Lipid profile of rat distal colon across fish-oil diet and tumor status (positive-mode LC-MS)

Rats were fed diets with or without fish oil, and distal colon was collected from animals with or without colon tumors. Lipids were extracted and measured by reversed-phase LC-MS in positive ion mode, which mainly detects glycerolipids, sphingomyelins and choline- and ethanolamine-containing phospholipids. Fish oil is rich in the omega-3 fatty acids EPA (20:5) and DHA (22:6), which are incorporated into tissue lipids and can alter inflammation and tumor development in the colon.

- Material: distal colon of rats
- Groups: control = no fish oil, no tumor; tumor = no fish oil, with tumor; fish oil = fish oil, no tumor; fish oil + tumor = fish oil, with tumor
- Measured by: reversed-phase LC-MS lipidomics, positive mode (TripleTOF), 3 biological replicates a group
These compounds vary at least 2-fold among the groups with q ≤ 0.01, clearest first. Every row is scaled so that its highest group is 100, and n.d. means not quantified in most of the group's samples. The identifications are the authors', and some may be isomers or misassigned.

- TG 58:11  control = 2, tumor = 2, fish oil = 100, fish oil + tumor = 84
- TG 58:12  control = 2, tumor = <1, fish oil = 100, fish oil + tumor = 54
- TG 60:11  control = 3, tumor = 2, fish oil = 100, fish oil + tumor = 87
- DG 38:7  control = 7, tumor = 1, fish oil = 100, fish oil + tumor = 28
- TG 60:13  control = <1, tumor = 6, fish oil = 100, fish oil + tumor = 61
- TG 56:9  control = 4, tumor = 3, fish oil = 100, fish oil + tumor = 55
- TG 54:8  control = 4, tumor = 3, fish oil = 100, fish oil + tumor = 44
- TG 52:7  control = 5, tumor = 3, fish oil = 100, fish oil + tumor = 53
- LPE 22:1  control = 4, tumor = 100, fish oil = 3, fish oil + tumor = 42
- LPC 22:4  control = 14, tumor = 100, fish oil = 4, fish oil + tumor = 11
- TG 58:9  control = 6, tumor = 9, fish oil = 100, fish oil + tumor = 69
- TG 58:10  control = 6, tumor = 7, fish oil = 100, fish oil + tumor = 77
- TG 54:7  control = 11, tumor = 5, fish oil = 100, fish oil + tumor = 64
- LPE 20:1  control = 5, tumor = 100, fish oil = 5, fish oil + tumor = 49
- TG 56:8  control = 9, tumor = 6, fish oil = 100, fish oil + tumor = 54
- LPE 20:2  control = 5, tumor = 100, fish oil = 6, fish oil + tumor = 28
- LPC P-18:0  control = 6, tumor = 100, fish oil = 10, fish oil + tumor = 31
- LPE 22:0  control = 7, tumor = 100, fish oil = 9, fish oil + tumor = 64
- LPE 24:1  control = 6, tumor = 100, fish oil = 8, fish oil + tumor = 70
- DG 36:6  control = 5, tumor = 2, fish oil = 100, fish oil + tumor = 36
- LPE 24:0  control = 7, tumor = 99, fish oil = 16, fish oil + tumor = 100
- TG 55:7  control = 10, tumor = 6, fish oil = 100, fish oil + tumor = 78
- TG 58:8  control = 10, tumor = 12, fish oil = 100, fish oil + tumor = 57
- LPE 18:0  control = 8, tumor = 100, fish oil = 12, fish oil + tumor = 67
- TG 55:6  control = 10, tumor = 12, fish oil = 100, fish oil + tumor = 84
- DG 34:6  control = 11, tumor = 4, fish oil = 100, fish oil + tumor = 45
- TG 57:8  control = 5, tumor = 25, fish oil = 100, fish oil + tumor = 72
- PC 44:8  control = 20, tumor = 100, fish oil = 4, fish oil + tumor = 17
- TG 52:6  control = 16, tumor = 8, fish oil = 100, fish oil + tumor = 81
- TG 57:7  control = 8, tumor = 10, fish oil = 100, fish oil + tumor = 90
- LPE 16:0  control = 9, tumor = 100, fish oil = 15, fish oil + tumor = 65
- TG 56:7  control = 17, tumor = 13, fish oil = 100, fish oil + tumor = 68
- PC 44:12  control = 10, tumor = 5, fish oil = 88, fish oil + tumor = 100
- TG 55:8  control = 5, tumor = 59, fish oil = 100, fish oil + tumor = 66
- LPE 18:1  control = 9, tumor = 100, fish oil = 12, fish oil + tumor = 40
- LPE 17:0  control = 10, tumor = 100, fish oil = 23, fish oil + tumor = 83
- LPC 24:4  control = 10, tumor = 100, fish oil = 5, fish oil + tumor = 14
- TG 60:10  control = 14, tumor = 18, fish oil = 92, fish oil + tumor = 100
- LPE 23:0  control = 11, tumor = 100, fish oil = 14, fish oil + tumor = 60
- DG 34:5  control = 13, tumor = 8, fish oil = 100, fish oil + tumor = 65
- LPC 20:1  control = 13, tumor = 100, fish oil = 15, fish oil + tumor = 65
- LPC 20:2  control = 14, tumor = 100, fish oil = 16, fish oil + tumor = 44
- LPE 20:5  control = 8, tumor = 15, fish oil = 100, fish oil + tumor = 90
- TG 57:6  control = 14, tumor = 17, fish oil = 100, fish oil + tumor = 86
- LPC 22:2  control = 14, tumor = 100, fish oil = 12, fish oil + tumor = 46
- DG 40:7  control = 11, tumor = 18, fish oil = 100, fish oil + tumor = 86
- PC 40:10  control = 9, tumor = 32, fish oil = 100, fish oil + tumor = 81
- LPC P-20:0  control = 17, tumor = 100, fish oil = 19, fish oil + tumor = 65
- TG 53:6  control = 18, tumor = 17, fish oil = 100, fish oil + tumor = 83
- LPE 18:2  control = 11, tumor = 100, fish oil = 13, fish oil + tumor = 50
- TG 58:7  control = 20, tumor = 19, fish oil = 100, fish oil + tumor = 89
- TG 51:4  control = 34, tumor = 17, fish oil = 100, fish oil + tumor = 60
- LPC 22:1  control = 16, tumor = 100, fish oil = 19, fish oil + tumor = 56
- PC 35:5  control = 17, tumor = 30, fish oil = 100, fish oil + tumor = 90
- PC 38:9  control = 16, tumor = 21, fish oil = 88, fish oil + tumor = 100
- PE P-32:0  control = 11, tumor = 80, fish oil = 23, fish oil + tumor = 100
- LPC 18:1  control = 18, tumor = 100, fish oil = 22, fish oil + tumor = 56
- DG 38:6  control = 15, tumor = 26, fish oil = 100, fish oil + tumor = 60
- DG 40:8  control = 10, tumor = 26, fish oil = 100, fish oil + tumor = 33
- TG 53:5  control = 25, tumor = 29, fish oil = 100, fish oil + tumor = 94
- PC P-22:0  control = 17, tumor = 100, fish oil = 15, fish oil + tumor = 54
- PC 37:6  control = 18, tumor = 41, fish oil = 100, fish oil + tumor = 100
- PE 36:5  control = 22, tumor = 24, fish oil = 100, fish oil + tumor = 77
- TG 49:3  control = 28, tumor = 19, fish oil = 100, fish oil + tumor = 55
- TG 60:8  control = 19, tumor = 24, fish oil = 95, fish oil + tumor = 100
- TG 60:7  control = 16, tumor = 25, fish oil = 65, fish oil + tumor = 100
- TG 49:1  control = 28, tumor = 31, fish oil = 82, fish oil + tumor = 100
- PC 38:8  control = 15, tumor = 27, fish oil = 100, fish oil + tumor = 70
- DG 40:4  control = 53, tumor = 100, fish oil = 28, fish oil + tumor = 22
- PE 38:6  control = 33, tumor = 22, fish oil = 100, fish oil + tumor = 61
- LPC 14:0  control = 16, tumor = 100, fish oil = 19, fish oil + tumor = 36
- TG 60:9  control = 21, tumor = 34, fish oil = 82, fish oil + tumor = 100
- LPE 19:0  control = 25, tumor = 100, fish oil = 23, fish oil + tumor = 70
- SM 35:2  control = 21, tumor = 23, fish oil = 100, fish oil + tumor = 28
- LPE 16:1  control = 18, tumor = 100, fish oil = 17, fish oil + tumor = 65
- PC 31:0  control = 22, tumor = 92, fish oil = 42, fish oil + tumor = 100
- LPE 20:3  control = 19, tumor = 100, fish oil = 27, fish oil + tumor = 54
- DG 40:6  control = 17, tumor = 53, fish oil = 68, fish oil + tumor = 100
- LPE 22:6  control = 23, tumor = 37, fish oil = 100, fish oil + tumor = 62
- LPC 20:5  control = 21, tumor = 20, fish oil = 100, fish oil + tumor = 71
- DG 30:4  control = 17, tumor = 59, fish oil = 100, fish oil + tumor = 78
- DG 36:5  control = 24, tumor = 20, fish oil = 100, fish oil + tumor = 71
- LPE 17:1  control = 17, tumor = 100, fish oil = 32, fish oil + tumor = 82
- LPC 16:1  control = 20, tumor = 100, fish oil = 37, fish oil + tumor = 69
- TG 49:2  control = 32, tumor = 29, fish oil = 100, fish oil + tumor = 75
- PE P-32:1  control = 23, tumor = 80, fish oil = 57, fish oil + tumor = 100
- DG 42:2  control = 25, tumor = 100, fish oil = 23, fish oil + tumor = 82
- SM 40:2  control = 75, tumor = 42, fish oil = 100, fish oil + tumor = 28
- SM 42:4  control = 64, tumor = 34, fish oil = 100, fish oil + tumor = 25
- LPC 24:1  control = 31, tumor = 100, fish oil = 34, fish oil + tumor = 83
- PC 44:6  control = 27, tumor = 100, fish oil = 27, fish oil + tumor = 87
- LPC 15:0  control = 26, tumor = 100, fish oil = 40, fish oil + tumor = 94
- TG 54:6  control = 45, tumor = 29, fish oil = 100, fish oil + tumor = 82
- PE 33:1  control = 26, tumor = 59, fish oil = 73, fish oil + tumor = 100
- TG 56:6  control = 41, tumor = 36, fish oil = 100, fish oil + tumor = 97
- TG 51:1  control = 39, tumor = 32, fish oil = 90, fish oil + tumor = 100
- PC 40:2  control = 31, tumor = 100, fish oil = 34, fish oil + tumor = 63
- LPC 22:5  control = 30, tumor = 100, fish oil = 55, fish oil + tumor = 88
- PC 44:4  control = 33, tumor = 100, fish oil = 37, fish oil + tumor = 56
- TG 53:3  control = 44, tumor = 30, fish oil = 100, fish oil + tumor = 64
- PC 32:2  control = 32, tumor = 100, fish oil = 56, fish oil + tumor = 84
- PC 42:10  control = 30, tumor = 50, fish oil = 100, fish oil + tumor = 63
- LPC 20:0  control = 37, tumor = 100, fish oil = 49, fish oil + tumor = 73
- SM 41:2  control = 62, tumor = 35, fish oil = 100, fish oil + tumor = 36
- DG 38:4  control = 84, tumor = 82, fish oil = 100, fish oil + tumor = 38
- DG 38:2  control = 49, tumor = 87, fish oil = 42, fish oil + tumor = 100
- DG 34:0  control = 45, tumor = 100, fish oil = 47, fish oil + tumor = 81

Highly unsaturated triacylglycerols and diacylglycerols, such as TG 58:11, TG 58:12, TG 60:13 and DG 38:7, peak in the fish-oil group without tumors, which fits acyl chains carrying EPA and DHA. Lysophosphatidylethanolamines and lysophosphatidylcholines mostly peak in the tumor group on the control diet and usually sit lower in fish-oil-fed animals with tumors. The study does not say whether the tumor samples are tumor tissue itself or colon from tumor-bearing rats, so differences may partly reflect tissue composition.